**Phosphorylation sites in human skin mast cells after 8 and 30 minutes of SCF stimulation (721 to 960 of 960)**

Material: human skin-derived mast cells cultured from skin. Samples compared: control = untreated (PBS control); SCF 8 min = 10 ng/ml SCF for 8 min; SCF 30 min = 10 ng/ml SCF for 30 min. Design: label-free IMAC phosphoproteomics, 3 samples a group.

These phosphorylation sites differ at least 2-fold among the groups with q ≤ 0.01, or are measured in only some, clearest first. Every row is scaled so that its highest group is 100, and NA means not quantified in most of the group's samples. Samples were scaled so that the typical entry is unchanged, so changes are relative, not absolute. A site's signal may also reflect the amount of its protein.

U2AF2 S79, Splicing factor U2AF 65 kDa subunit [P26368]; control = 100, SCF 8 min = 45, SCF 30 min = 40
PDLIM2 S134, PDZ and LIM domain protein 2 [Q96JY6]; control = 100, SCF 8 min = NA, SCF 30 min = 31
ZNF516 S116, Zinc finger protein 516 [Q92618]; control = 34, SCF 8 min = 70, SCF 30 min = 100
RANGAP1 S428, Ran GTPase-activating protein 1 [P46060]; control = 33, SCF 8 min = 100, SCF 30 min = NA
METTL3 S50, N(6)-adenosine-methyltransferase catalytic subunit METTL3 [Q86U44]; control = 100, SCF 8 min = 69, SCF 30 min = 34
SLC4A1AP S28, Kanadaptin [Q9BWU0]; control = 35, SCF 8 min = 62, SCF 30 min = 100
PI4KB S258, Phosphatidylinositol 4-kinase beta [Q9UBF8]; control = 33, SCF 8 min = 94, SCF 30 min = 100
NUP210 T1844, Nuclear pore membrane glycoprotein 210 [Q8TEM1]; control = 40, SCF 8 min = 57, SCF 30 min = 100
FUNDC2 S151, FUN14 domain-containing protein 2 [Q9BWH2]; control = 39, SCF 8 min = 89, SCF 30 min = 100
TXLNA S514, Alpha-taxilin [P40222]; control = 35, SCF 8 min = NA, SCF 30 min = 100
GIGYF1 S638, GRB10-interacting GYF protein 1 [O75420]; control = 35, SCF 8 min = 100, SCF 30 min = 94
SYNJ1 T1220, Synaptojanin-1 [O43426]; control = 100, SCF 8 min = 39, SCF 30 min = 43
SMCR8 S417, Guanine nucleotide exchange protein SMCR8 [Q8TEV9]; control = 34, SCF 8 min = 69, SCF 30 min = 100
CLNK S267, Cytokine-dependent hematopoietic cell linker [A0A0A0MSJ4]; control = 32, SCF 8 min = 92, SCF 30 min = 100
WNK1 S167, Serine/threonine-protein kinase WNK1 [Q9H4A3]; control = 37, SCF 8 min = 100, SCF 30 min = 71
SLC35B2 S427, Adenosine 3'-phospho 5'-phosphosulfate transporter 1 [Q8TB61]; control = 100, SCF 8 min = 39, SCF 30 min = 58
MAP1A S2449, Microtubule-associated protein 1A [P78559]; control = 38, SCF 8 min = 86, SCF 30 min = 100
RAPGEF2 S1022, Rap guanine nucleotide exchange factor 2 [Q9Y4G8]; control = 100, SCF 8 min = 46, SCF 30 min = 37
SCRIB S754, Protein scribble homolog [A0A0G2JMS7]; control = 37, SCF 8 min = 87, SCF 30 min = 100
TRIM28 T541, Transcription intermediary factor 1-beta [Q13263]; control = 41, SCF 8 min = 96, SCF 30 min = 100
AHNAK S216, Neuroblast differentiation-associated protein AHNAK [Q09666]; control = 100, SCF 8 min = 36, SCF 30 min = 38
AHNAK S177, Neuroblast differentiation-associated protein AHNAK [Q09666]; control = 36, SCF 8 min = 54, SCF 30 min = 100
SEC22B S137, Vesicle-trafficking protein SEC22b [O75396]; control = 41, SCF 8 min = 91, SCF 30 min = 100
SYK S297, Tyrosine-protein kinase SYK [P43405]; control = 39, SCF 8 min = 99, SCF 30 min = 100
CDCA5 S209, Sororin [Q96FF9]; control = 34, SCF 8 min = 60, SCF 30 min = 100
BOD1L1 S1077, Biorientation of chromosomes in cell division protein 1-like 1 [Q8NFC6]; control = 38, SCF 8 min = 81, SCF 30 min = 100
COBLL1 S947, Cordon-bleu protein-like 1 [Q53SF7]; control = 40, SCF 8 min = 74, SCF 30 min = 100
RPS6KA4 S745, Ribosomal protein S6 kinase [O75676]; control = 100, SCF 8 min = NA, SCF 30 min = 33
PIK3C2B S155, Phosphatidylinositol 4-phosphate 3-kinase C2 domain-containing subunit beta [O00750]; control = 43, SCF 8 min = 66, SCF 30 min = 100
TTYH3 S496, Protein tweety homolog 3 [Q9C0H2]; control = 100, SCF 8 min = 94, SCF 30 min = 40
MBD5 S499, Methyl-CpG-binding domain protein 5 [Q9P267]; control = NA, SCF 8 min = 41, SCF 30 min = 100
PSD4 S143, PH and SEC7 domain-containing protein 4 [Q8NDX1]; control = 100, SCF 8 min = 56, SCF 30 min = 38
TMCO4 S171 and/or S177, Transmembrane and coiled-coil domain-containing protein 4 [Q5TGY1]; control = 100, SCF 8 min = 66, SCF 30 min = 34
RASAL3 S51, RAS protein activator like-3 [Q86YV0]; control = 37, SCF 8 min = 88, SCF 30 min = 100
SLC2A3 S485, Solute carrier family 2, facilitated glucose transporter member 3 [P11169]; control = 35, SCF 8 min = 74, SCF 30 min = 100
SF1 S80, Splicing factor 1 [Q15637]; control = 37, SCF 8 min = 100, SCF 30 min = 81
RASAL3 S72, RAS protein activator like-3 [Q86YV0]; control = 37, SCF 8 min = 95, SCF 30 min = 100
ARHGEF6 S684, Rho guanine nucleotide exchange factor 6 [Q15052]; control = 43, SCF 8 min = 94, SCF 30 min = 100
MAP2K2 T394, Dual specificity mitogen-activated protein kinase kinase 2 [P36507]; control = 40, SCF 8 min = 92, SCF 30 min = 100
THUMPD1 S119, THUMP domain-containing protein 1 [Q9NXG2]; control = NA, SCF 8 min = 34, SCF 30 min = 100
SRRM1 S414, Serine/arginine repetitive matrix protein 1 [Q8IYB3]; control = 100, SCF 8 min = 42, SCF 30 min = 39
PTK2 S910, Focal adhesion kinase 1 [Q05397]; control = NA, SCF 8 min = 40, SCF 30 min = 100
GAB2 T391, GRB2-associated-binding protein 2 [Q9UQC2]; control = 40, SCF 8 min = 97, SCF 30 min = 100
RICTOR S1284, Rapamycin-insensitive companion of mTOR [Q6R327]; control = 36, SCF 8 min = 100, SCF 30 min = 55
P2RX1 S388, P2X purinoceptor 1 [P51575]; control = 38, SCF 8 min = 82, SCF 30 min = 100
EPS15 S814, Epidermal growth factor receptor substrate 15 [P42566]; control = 35, SCF 8 min = 81, SCF 30 min = 100
CHD8 S2519, Chromodomain-helicase-DNA-binding protein 8 [Q9HCK8]; control = 98, SCF 8 min = 100, SCF 30 min = 43
EFHD2 S74, EF-hand domain-containing protein D2 [Q96C19]; control = 44, SCF 8 min = 100, SCF 30 min = 89
PLEKHG3 S827, Pleckstrin homology domain-containing family G member 3 [A1L390]; control = 39, SCF 8 min = 72, SCF 30 min = 100
NOP2 S732, 28S rRNA (cytosine(4447)-C(5))-methyltransferase [P46087]; control = 41, SCF 8 min = 66, SCF 30 min = 100
NFATC2 S53, Nuclear factor of activated T-cells, cytoplasmic 2 [Q13469]; control = NA, SCF 8 min = 39, SCF 30 min = 100
LSM14A S216, Protein LSM14 homolog A [Q8ND56]; control = 100, SCF 8 min = 81, SCF 30 min = 43
ZFC3H1 S352, Zinc finger C3H1 domain-containing protein [O60293]; control = 41, SCF 8 min = 84, SCF 30 min = 100
RANBP2 S1509, E3 SUMO-protein ligase RanBP2 [P49792]; control = 39, SCF 8 min = 52, SCF 30 min = 100
SRRM1 S653, Serine/arginine repetitive matrix protein 1 [Q8IYB3]; control = 100, SCF 8 min = 55, SCF 30 min = 36
SEC16A S2083, Protein transport protein Sec16A [O15027]; control = 43, SCF 8 min = 100, SCF 30 min = 93
AGO4/AGO1 T536, Protein argonaute-4 [Q9HCK5]; control = 37, SCF 8 min = 87, SCF 30 min = 100
PRR14 S333, Proline-rich protein 14 [Q9BWN1]; control = 40, SCF 8 min = 100, SCF 30 min = 100
PALM2AKAP2 S862, PALM2-AKAP2 fusion protein [Q9Y2D5]; control = 39, SCF 8 min = 62, SCF 30 min = 100
NUP98 S1028, Nuclear pore complex protein Nup98-Nup96 [P52948]; control = 43, SCF 8 min = 100, SCF 30 min = 69
CDC42BPA S1721, Non-specific serine/threonine protein kinase [Q5VT25]; control = 100, SCF 8 min = 84, SCF 30 min = 42
WDR44 S262, WD repeat-containing protein 44 [Q5JSH3]; control = 40, SCF 8 min = 100, SCF 30 min = 71
ANKRD11 S1385, Ankyrin repeat domain-containing protein 11 [Q6UB99]; control = NA, SCF 8 min = 39, SCF 30 min = 100
ZFYVE26 S297, Zinc finger FYVE domain-containing protein 26 [Q68DK2]; control = 100, SCF 8 min = NA, SCF 30 min = 36
IRF2BP2 S455, Interferon regulatory factor 2-binding protein 2 [Q7Z5L9]; control = 34, SCF 8 min = 100, SCF 30 min = 75
RAB44 T434, Ras-related protein Rab-44 [Q7Z6P3]; control = 39, SCF 8 min = 100, SCF 30 min = 77
ZC3H14 S343, Zinc finger CCCH domain-containing protein 14 [Q6PJT7]; control = 35, SCF 8 min = 100, SCF 30 min = 76
LARP1 T526, La-related protein 1 [Q6PKG0]; control = 100, SCF 8 min = 39, SCF 30 min = 44
PRKAR2A T54, cAMP-dependent protein kinase type II-alpha regulatory subunit [P13861]; control = NA, SCF 8 min = 39, SCF 30 min = 100
GPATCH8 S1107, G patch domain-containing protein 8 [Q9UKJ3]; control = 36, SCF 8 min = 100, SCF 30 min = 86
EPB41L4A Y113, Band 4.1-like protein 4A [Q9HCS5]; control = 100, SCF 8 min = 72, SCF 30 min = 34
BIN2 S245, Bridging integrator 2 [A0A0A0MT10]; control = 38, SCF 8 min = 67, SCF 30 min = 100
TMX1 S270, Thioredoxin-related transmembrane protein 1 [Q9H3N1]; control = 37, SCF 8 min = 78, SCF 30 min = 100
POM121C/POM121 S358, Nuclear envelope pore membrane protein POM 121C [A8CG34]; control = 100, SCF 8 min = 41, SCF 30 min = NA
CHAMP1 S416, Chromosome alignment-maintaining phosphoprotein 1 [Q96JM3]; control = 42, SCF 8 min = 63, SCF 30 min = 100
EPB41L1 T686, Band 4.1-like protein 1 [Q9H4G0]; control = 100, SCF 8 min = 55, SCF 30 min = 41
INTS1 T1780, Integrator complex subunit 1 [Q8N201]; control = NA, SCF 8 min = 43, SCF 30 min = 100
RCSD1 S68, CapZ-interacting protein [Q6JBY9]; control = 37, SCF 8 min = 62, SCF 30 min = 100
CCDC6 S240, Coiled-coil domain-containing protein 6 [Q16204]; control = 42, SCF 8 min = 75, SCF 30 min = 100
SNAP29 S77, Synaptosomal-associated protein 29 [O95721]; control = 100, SCF 8 min = NA, SCF 30 min = 36
ZC3HC1 S394, Nuclear-interacting partner of ALK [Q86WB0]; control = 36, SCF 8 min = 85, SCF 30 min = 100
CDK11B S234, Cyclin-dependent kinase 11B [P21127]; control = 100, SCF 8 min = 38, SCF 30 min = 47
SMARCC1 S310, SWI/SNF complex subunit SMARCC1 [Q92922]; control = 100, SCF 8 min = 40, SCF 30 min = NA
GAB3 S344, GRB2-associated-binding protein 3 [Q8WWW8]; control = 36, SCF 8 min = 100, SCF 30 min = 91
GPSM3 S35, G-protein-signaling modulator 3 [Q9Y4H4]; control = 100, SCF 8 min = 60, SCF 30 min = 39
JPT1 S87, Jupiter microtubule associated homolog 1 [Q9UK76]; control = 39, SCF 8 min = 100, SCF 30 min = 84
NFATC3 S1063, Nuclear factor of activated T-cells, cytoplasmic 3 [Q12968]; control = 42, SCF 8 min = 76, SCF 30 min = 100
GIGYF2 S26, PERQ amino acid-rich with GYF domain-containing protein 2 [Q6Y7W6]; control = 40, SCF 8 min = 69, SCF 30 min = 100
EXOC7 S250, Exocyst complex component 7 [Q9UPT5]; control = 100, SCF 8 min = 40, SCF 30 min = 54
MICALL1 S295, MICAL-like protein 1 [Q8N3F8]; control = 38, SCF 8 min = NA, SCF 30 min = 100
OFD1 S774, Oral-facial-digital syndrome 1 protein [O75665]; control = 38, SCF 8 min = 86, SCF 30 min = 100
ITSN1 S904, Intersectin-1 [Q15811]; control = 100, SCF 8 min = 54, SCF 30 min = 41
ARHGEF12 T736, Rho guanine nucleotide exchange factor 12 [Q9NZN5]; control = 100, SCF 8 min = 40, SCF 30 min = 39
PI4KA S257, Phosphatidylinositol 4-kinase alpha [P42356]; control = 44, SCF 8 min = 79, SCF 30 min = 100
AHNAK2 S5741, Protein AHNAK2 [Q8IVF2]; control = NA, SCF 8 min = 42, SCF 30 min = 100
PDLIM4 S112, PDZ and LIM domain protein 4 [P50479]; control = 100, SCF 8 min = 65, SCF 30 min = 38
NOL4L S400, Nucleolar protein 4-like [Q96MY1]; control = 42, SCF 8 min = 82, SCF 30 min = 100
ZNF747 S141, Zinc finger protein 747 [Q9BV97]; control = 40, SCF 8 min = 100, SCF 30 min = 96
NCBP3 S25, Nuclear cap-binding protein subunit 3 [Q53F19]; control = 42, SCF 8 min = 74, SCF 30 min = 100
NR2C2 S19, Nuclear receptor subfamily 2 group C member 2 [P49116]; control = 100, SCF 8 min = 68, SCF 30 min = 37
NUP160 S1157, Nuclear pore complex protein Nup160 [Q12769]; control = 100, SCF 8 min = 85, SCF 30 min = 43
RAP1GAP2 S9, Rap1 GTPase-activating protein 2 [Q684P5]; control = 46, SCF 8 min = 100, SCF 30 min = 95
PHACTR2 S560, Phosphatase and actin regulator [O75167]; control = 38, SCF 8 min = 100, SCF 30 min = 50
ESYT2 S739, Extended synaptotagmin-2 [A0FGR8]; control = 100, SCF 8 min = 38, SCF 30 min = 46
ARHGAP25 S545, Rho GTPase-activating protein 25 [P42331]; control = 100, SCF 8 min = 71, SCF 30 min = 43
PALLD S641, Palladin [Q8WX93]; control = NA, SCF 8 min = 38, SCF 30 min = 100
SELPLG T393, P-selectin glycoprotein ligand 1 [Q14242]; control = 100, SCF 8 min = 55, SCF 30 min = 46
ARHGAP30 S240, Rho GTPase-activating protein 30 [Q7Z6I6]; control = 41, SCF 8 min = 65, SCF 30 min = 100
DOCK8 S2096, Dedicator of cytokinesis protein 8 [Q8NF50]; control = 42, SCF 8 min = 98, SCF 30 min = 100
WAPL S226, Wings apart-like protein homolog [Q7Z5K2]; control = 45, SCF 8 min = 67, SCF 30 min = 100
SRSF5 S229, Serine/arginine-rich splicing factor 5 [Q13243]; control = 39, SCF 8 min = 100, SCF 30 min = 64
SRRM2 S2692, Serine/arginine repetitive matrix protein 2 [Q9UQ35]; control = 100, SCF 8 min = 71, SCF 30 min = 40
AHNAK T4100, Neuroblast differentiation-associated protein AHNAK [Q09666]; control = 46, SCF 8 min = 100, SCF 30 min = 91
CEP131 S798, Centrosomal protein of 131 kDa [Q9UPN4]; control = NA, SCF 8 min = 39, SCF 30 min = 100
AKAP12 S612, A-kinase anchor protein 12 [Q02952]; control = 45, SCF 8 min = 94, SCF 30 min = 100
UBA1 S46, Ubiquitin-like modifier-activating enzyme 1 [P22314]; control = 39, SCF 8 min = 63, SCF 30 min = 100
GTF3C2 S167, General transcription factor 3C polypeptide 2 [Q8WUA4]; control = 100, SCF 8 min = 64, SCF 30 min = 41
CXorf38 T314, Uncharacterized protein CXorf38 [Q8TB03]; control = 100, SCF 8 min = 64, SCF 30 min = 38
SYNRG S580, Synergin gamma [Q9UMZ2]; control = NA, SCF 8 min = 42, SCF 30 min = 100
HDAC5 S661, Histone deacetylase 5 [Q9UQL6]; control = 39, SCF 8 min = 100, SCF 30 min = 89
COBLL1 S256, Cordon-bleu protein-like 1 [Q53SF7]; control = 100, SCF 8 min = 42, SCF 30 min = NA
VWA5A S294, von Willebrand factor A domain-containing protein 5A [O00534]; control = NA, SCF 8 min = 40, SCF 30 min = 100
ZMYM2 S305, Zinc finger MYM-type protein 2 [Q9UBW7]; control = 39, SCF 8 min = 58, SCF 30 min = 100
NUMA1 S1969, Nuclear mitotic apparatus protein 1 [Q14980]; control = 40, SCF 8 min = 98, SCF 30 min = 100
ARFGEF1 S1566, Brefeldin A-inhibited guanine nucleotide-exchange protein 1 [Q9Y6D6]; control = 100, SCF 8 min = 45, SCF 30 min = 40
TBC1D4 S588, TBC1 domain family member 4 [O60343]; control = 47, SCF 8 min = 84, SCF 30 min = 100
NUP153 S334, Nuclear pore complex protein Nup153 [P49790]; control = NA, SCF 8 min = 48, SCF 30 min = 100
DHCR7 S14, 7-dehydrocholesterol reductase [Q9UBM7]; control = 39, SCF 8 min = 100, SCF 30 min = 73
SP2 S78, Transcription factor Sp2 [Q02086]; control = 41, SCF 8 min = 62, SCF 30 min = 100
MGA S924, MAX gene-associated protein [Q8IWI9]; control = 45, SCF 8 min = 79, SCF 30 min = 100
ZC3H18 S6, Zinc finger CCCH domain-containing protein 18 [Q86VM9]; control = 41, SCF 8 min = 100, SCF 30 min = 71
CREB1 S128, Cyclic AMP-responsive element-binding protein 1 [P16220]; control = 100, SCF 8 min = 55, SCF 30 min = 43
HDGFL2 S671, Hepatoma-derived growth factor-related protein 2 [Q7Z4V5]; control = 100, SCF 8 min = 59, SCF 30 min = 41
ARHGEF2 S177, Rho guanine nucleotide exchange factor 2 [Q92974]; control = 100, SCF 8 min = 43, SCF 30 min = 54
WDFY1 S408, WD repeat and FYVE domain-containing protein 1 [Q8IWB7]; control = NA, SCF 8 min = 40, SCF 30 min = 100
MARK2 S569, Serine/threonine-protein kinase MARK2 [Q7KZI7]; control = 88, SCF 8 min = 42, SCF 30 min = 100
SIGIRR S383, Single Ig IL-1-related receptor [Q6IA17]; control = 44, SCF 8 min = 58, SCF 30 min = 100
DDX3Y S592, ATP-dependent RNA helicase DDX3Y [O15523]; control = 40, SCF 8 min = 95, SCF 30 min = 100
Q6ZSN1 S149, Putative uncharacterized protein FLJ45355; control = 100, SCF 8 min = 85, SCF 30 min = 42
TPRN S274, Taperin [Q4KMQ1]; control = NA, SCF 8 min = 40, SCF 30 min = 100
LMO7 S116, LIM domain only protein 7 [Q8WWI1]; control = 41, SCF 8 min = 95, SCF 30 min = 100
MYO9B S1331, Unconventional myosin-IXb [Q13459]; control = 100, SCF 8 min = 74, SCF 30 min = 40
RAPGEF1 S314, Rap guanine nucleotide exchange factor 1 [Q13905]; control = 100, SCF 8 min = 47, SCF 30 min = 59
SPN S291, Leukosialin [P16150]; control = 45, SCF 8 min = 96, SCF 30 min = 100
NFKB1 S893, Nuclear factor NF-kappa-B p105 subunit [P19838]; control = 41, SCF 8 min = 61, SCF 30 min = 100
LCP2 S298, Lymphocyte cytosolic protein 2 [Q13094]; control = 100, SCF 8 min = 44, SCF 30 min = 47
AFMID S46, Kynurenine formamidase [Q63HM1]; control = 45, SCF 8 min = 71, SCF 30 min = 100
HDGFL2 S664, Hepatoma-derived growth factor-related protein 2 [Q7Z4V5]; control = 46, SCF 8 min = 61, SCF 30 min = 100
RABGAP1L S119, Rab GTPase-activating protein 1-like [A0A0C4DG54]; control = 47, SCF 8 min = 92, SCF 30 min = 100
PI4K2A S47, Phosphatidylinositol 4-kinase type 2-alpha [Q9BTU6]; control = 100, SCF 8 min = 56, SCF 30 min = 45
DYNC1LI1 T513, Cytoplasmic dynein 1 light intermediate chain 1 [Q9Y6G9]; control = NA, SCF 8 min = 44, SCF 30 min = 100
ACTB/ACTG1/ACTC1/… S33, Actin, cytoplasmic 1 [P60709]; control = 48, SCF 8 min = 100, SCF 30 min = 91
ZC3H11B/ZC3H11A S759, Zinc finger CCCH domain-containing protein 11B [A0A1B0GTU1]; control = 43, SCF 8 min = 100, SCF 30 min = 68
FAM195B S21, Protein FAM195B [I3L3A7]; control = 42, SCF 8 min = 61, SCF 30 min = 100
GLCCI1 S79, Glucocorticoid-induced transcript 1 protein [Q86VQ1]; control = 100, SCF 8 min = 51, SCF 30 min = 49
VIM S42, Vimentin [P08670]; control = 43, SCF 8 min = 80, SCF 30 min = 100
PEX14 S232, Peroxisomal membrane protein PEX14 [O75381]; control = NA, SCF 8 min = 42, SCF 30 min = 100
DOCK10 S1232, Dedicator of cytokinesis protein 10 [Q96BY6]; control = 41, SCF 8 min = 100, SCF 30 min = 52
ZNF318 S2101, Zinc finger protein 318 [Q5VUA4]; control = 100, SCF 8 min = 55, SCF 30 min = 45
RNF25 S450, E3 ubiquitin-protein ligase RNF25 [Q96BH1]; control = 43, SCF 8 min = 100, SCF 30 min = 87
TMBIM1 S83, Protein lifeguard 3 [Q969X1]; control = 47, SCF 8 min = 100, SCF 30 min = 82
MEF2BNB S68, Protein MEF2BNB [K7ENY0]; control = NA, SCF 8 min = 42, SCF 30 min = 100
RANBP3 S333, Ran-binding protein 3 [Q9H6Z4]; control = 100, SCF 8 min = 49, SCF 30 min = 44
RB1 T373, Retinoblastoma-associated protein [P06400]; control = 48, SCF 8 min = 100, SCF 30 min = 78
WDR7 S1456, WD repeat-containing protein 7 [Q9Y4E6]; control = NA, SCF 8 min = 44, SCF 30 min = 100
TAF4 S543, Transcription initiation factor TFIID subunit 4 [O00268]; control = 46, SCF 8 min = 58, SCF 30 min = 100
PDLIM5 S111, PDZ and LIM domain protein 5 [Q96HC4]; control = 100, SCF 8 min = 43, SCF 30 min = 61
WAS S221, Actin nucleation-promoting factor WAS [P42768]; control = 48, SCF 8 min = 71, SCF 30 min = 100
CARMIL1 S1101, F-actin-uncapping protein LRRC16A [Q5VZK9]; control = NA, SCF 8 min = 43, SCF 30 min = 100
CDC42EP4 S142, Cdc42 effector protein 4 [Q9H3Q1]; control = 44, SCF 8 min = 77, SCF 30 min = 100
RING1 S248, E3 ubiquitin-protein ligase RING1 [Q06587]; control = 43, SCF 8 min = 100, SCF 30 min = 85
PAK1 S144, Serine/threonine-protein kinase PAK 1 [Q13153]; control = 47, SCF 8 min = 100, SCF 30 min = 82
MAPK3 Y204, Mitogen-activated protein kinase 3 [P27361]; control = NA, SCF 8 min = 100, SCF 30 min = 48
GLYR1 S130, Cytokine-like nuclear factor N-PAC [Q49A26]; control = NA, SCF 8 min = 44, SCF 30 min = 100
HSPB1 S82, Heat shock protein beta-1 [P04792]; control = 47, SCF 8 min = 100, SCF 30 min = 85
KMT2B S821, Histone-lysine N-methyltransferase 2B [Q9UMN6]; control = 43, SCF 8 min = 78, SCF 30 min = 100
NFATC2 S217, Nuclear factor of activated T-cells, cytoplasmic 2 [Q13469]; control = 100, SCF 8 min = NA, SCF 30 min = 47
EPB41L4A S389, Band 4.1-like protein 4A [Q9HCS5]; control = 100, SCF 8 min = 43, SCF 30 min = 48
VASP S305, Vasodilator-stimulated phosphoprotein [P50552]; control = 100, SCF 8 min = 46, SCF 30 min = 56
CENPB S156, Major centromere autoantigen B [P07199]; control = 43, SCF 8 min = 72, SCF 30 min = 100
TAL1 S122, T-cell acute lymphocytic leukemia protein 1 [P17542]; control = 44, SCF 8 min = 77, SCF 30 min = 100
DEAF1 S176, Deformed epidermal autoregulatory factor 1 homolog [O75398]; control = 100, SCF 8 min = 47, SCF 30 min = 56
CHAMP1 S427, Chromosome alignment-maintaining phosphoprotein 1 [Q96JM3]; control = 43, SCF 8 min = 74, SCF 30 min = 100
LARP4B S601, La-related protein 4B [Q92615]; control = 100, SCF 8 min = 47, SCF 30 min = 48
PRRC2C S2013, Protein PRRC2C [Q9Y520]; control = 44, SCF 8 min = 71, SCF 30 min = 100
SHC1 Y427, SHC-transforming protein 1 [P29353]; control = NA, SCF 8 min = 100, SCF 30 min = 44
PPP1R18 S195, Phostensin [Q6NYC8]; control = 61, SCF 8 min = 48, SCF 30 min = 100
EEF2K S18, Eukaryotic elongation factor 2 kinase [O00418]; control = 44, SCF 8 min = 83, SCF 30 min = 100
MAP4K5 S335, Mitogen-activated protein kinase kinase kinase kinase 5 [Q9Y4K4]; control = 48, SCF 8 min = 93, SCF 30 min = 100
MAPK3 T202, Mitogen-activated protein kinase 3 [P27361]; control = NA, SCF 8 min = 100, SCF 30 min = 48
MAPK1 Y187, Mitogen-activated protein kinase 1 [P28482]; control = NA, SCF 8 min = 100, SCF 30 min = 49
WDR89 Y276 and/or Y282, WD repeat-containing protein 89 [Q96FK6]; control = NA, SCF 8 min = 46, SCF 30 min = 100
STK26 S4, Serine/threonine-protein kinase 26 [Q9P289]; control = 45, SCF 8 min = 63, SCF 30 min = 100
NFIC S323, Nuclear factor 1 C-type [P08651]; control = 44, SCF 8 min = 100, SCF 30 min = 92
TCF20 S1322, Transcription factor 20 [Q9UGU0]; control = 44, SCF 8 min = 100, SCF 30 min = 98
BAZ1B S1468, Tyrosine-protein kinase BAZ1B [Q9UIG0]; control = 100, SCF 8 min = 59, SCF 30 min = 44
AHNAK S5318, Neuroblast differentiation-associated protein AHNAK [Q09666]; control = 100, SCF 8 min = 47, SCF 30 min = 74
KIT Y936, Mast/stem cell growth factor receptor Kit [P10721]; control = 46, SCF 8 min = 92, SCF 30 min = 100
TDRKH T252, Tudor and KH domain-containing protein [Q9Y2W6]; control = NA, SCF 8 min = 48, SCF 30 min = 100
AHNAK S5400, Neuroblast differentiation-associated protein AHNAK [Q09666]; control = 48, SCF 8 min = 98, SCF 30 min = 100
NDRG2 S338, Protein NDRG2 [Q9UN36]; control = 100, SCF 8 min = 48, SCF 30 min = 55
MAP1A S2235, Microtubule-associated protein 1A [P78559]; control = 48, SCF 8 min = 70, SCF 30 min = 100
CHAMP1 S308, Chromosome alignment-maintaining phosphoprotein 1 [Q96JM3]; control = 45, SCF 8 min = 100, SCF 30 min = 93
FGD3 S547, FYVE, RhoGEF and PH domain-containing protein 3 [Q5JSP0]; control = 48, SCF 8 min = 73, SCF 30 min = 100
LAT S43, Linker for activation of T-cells family member 1 [O43561]; control = 100, SCF 8 min = 64, SCF 30 min = 47
RAPGEF2 S1120, Rap guanine nucleotide exchange factor 2 [Q9Y4G8]; control = 100, SCF 8 min = 68, SCF 30 min = 45
ATF2 S112, Cyclic AMP-dependent transcription factor ATF-2 [P15336]; control = 48, SCF 8 min = 92, SCF 30 min = 100
AKAP5 S178, A-kinase anchor protein 5 [P24588]; control = 100, SCF 8 min = 46, SCF 30 min = 46
FCHO1 S585, F-BAR domain only protein 1 [O14526]; control = 46, SCF 8 min = 98, SCF 30 min = 100
USP1 S655, Ubiquitin carboxyl-terminal hydrolase 1 [O94782]; control = 100, SCF 8 min = 61, SCF 30 min = 48
RAB44 S115, Ras-related protein Rab-44 [Q7Z6P3]; control = 100, SCF 8 min = 49, SCF 30 min = 63
SAE1 S185, SUMO-activating enzyme subunit 1 [Q9UBE0]; control = NA, SCF 8 min = 46, SCF 30 min = 100
CHAMP1 S405, Chromosome alignment-maintaining phosphoprotein 1 [Q96JM3]; control = 48, SCF 8 min = 60, SCF 30 min = 100
ETV6 S271, Transcription factor ETV6 [P41212]; control = 100, SCF 8 min = 53, SCF 30 min = 48
PHF8 S880, Histone lysine demethylase PHF8 [Q9UPP1]; control = 48, SCF 8 min = 87, SCF 30 min = 100
LIMK1 S210, LIM domain kinase 1 [P53667]; control = NA, SCF 8 min = 46, SCF 30 min = 100
RAB44 S509, Ras-related protein Rab-44 [Q7Z6P3]; control = 50, SCF 8 min = 79, SCF 30 min = 100
NUDT22 S296, Nucleoside diphosphate-linked moiety X motif 22 [Q9BRQ3]; control = NA, SCF 8 min = 48, SCF 30 min = 100
SYMPK T1257, Symplekin [Q92797]; control = 46, SCF 8 min = 100, SCF 30 min = 58
UBTF S484, Nucleolar transcription factor 1 [P17480]; control = 100, SCF 8 min = 48, SCF 30 min = 50
GATA2 S192, Endothelial transcription factor GATA-2 [P23769]; control = 100, SCF 8 min = 100, SCF 30 min = 49
SRRM2 S2382, Serine/arginine repetitive matrix protein 2 [Q9UQ35]; control = 47, SCF 8 min = 100, SCF 30 min = 90
SYTL3 S231, Synaptotagmin-like protein 3 [Q4VX76]; control = 100, SCF 8 min = 62, SCF 30 min = 49
FOXK1 S239, Forkhead box protein K1 [P85037]; control = NA, SCF 8 min = 48, SCF 30 min = 100
CARHSP1 S41, Calcium-regulated heat-stable protein 1 [Q9Y2V2]; control = 100, SCF 8 min = 50, SCF 30 min = 69
RASAL3 S841, RAS protein activator like-3 [Q86YV0]; control = 48, SCF 8 min = 100, SCF 30 min = 98
RNF34 S254, E3 ubiquitin-protein ligase RNF34 [Q969K3]; control = 48, SCF 8 min = 93, SCF 30 min = 100
COPB2 S859, Coatomer subunit beta' [P35606]; control = 48, SCF 8 min = 100, SCF 30 min = 84
GAPDH S210, Glyceraldehyde-3-phosphate dehydrogenase [P04406]; control = 100, SCF 8 min = 72, SCF 30 min = 48
SLC4A2 S243, Anion exchange protein 2 [P04920]; control = 49, SCF 8 min = 100, SCF 30 min = 97
TMEM115 S320, Transmembrane protein 115 [Q12893]; control = NA, SCF 8 min = 50, SCF 30 min = 100
TRPV2 S3, Transient receptor potential cation channel subfamily V member 2 [Q9Y5S1]; control = 48, SCF 8 min = 66, SCF 30 min = 100
PPM1H S124, Protein phosphatase 1H [Q9ULR3]; control = 100, SCF 8 min = 49, SCF 30 min = 51
RRBP1 T275, Ribosome-binding protein 1 [Q9P2E9]; control = 100, SCF 8 min = 56, SCF 30 min = 50
AMFR S542, E3 ubiquitin-protein ligase AMFR [Q9UKV5]; control = NA, SCF 8 min = 48, SCF 30 min = 100
PABPN1 S19, Polyadenylate-binding protein 2 [Q86U42]; control = 49, SCF 8 min = 75, SCF 30 min = 100
DAG1 T790, Dystroglycan 1 [Q14118]; control = 49, SCF 8 min = 100, SCF 30 min = 75
AHNAK S5641, Neuroblast differentiation-associated protein AHNAK [Q09666]; control = 49, SCF 8 min = 100, SCF 30 min = 97
NBN S432, Nibrin [O60934]; control = 49, SCF 8 min = 77, SCF 30 min = 100
MON1A S128, Vacuolar fusion protein MON1 homolog A [Q86VX9]; control = 100, SCF 8 min = 50, SCF 30 min = 60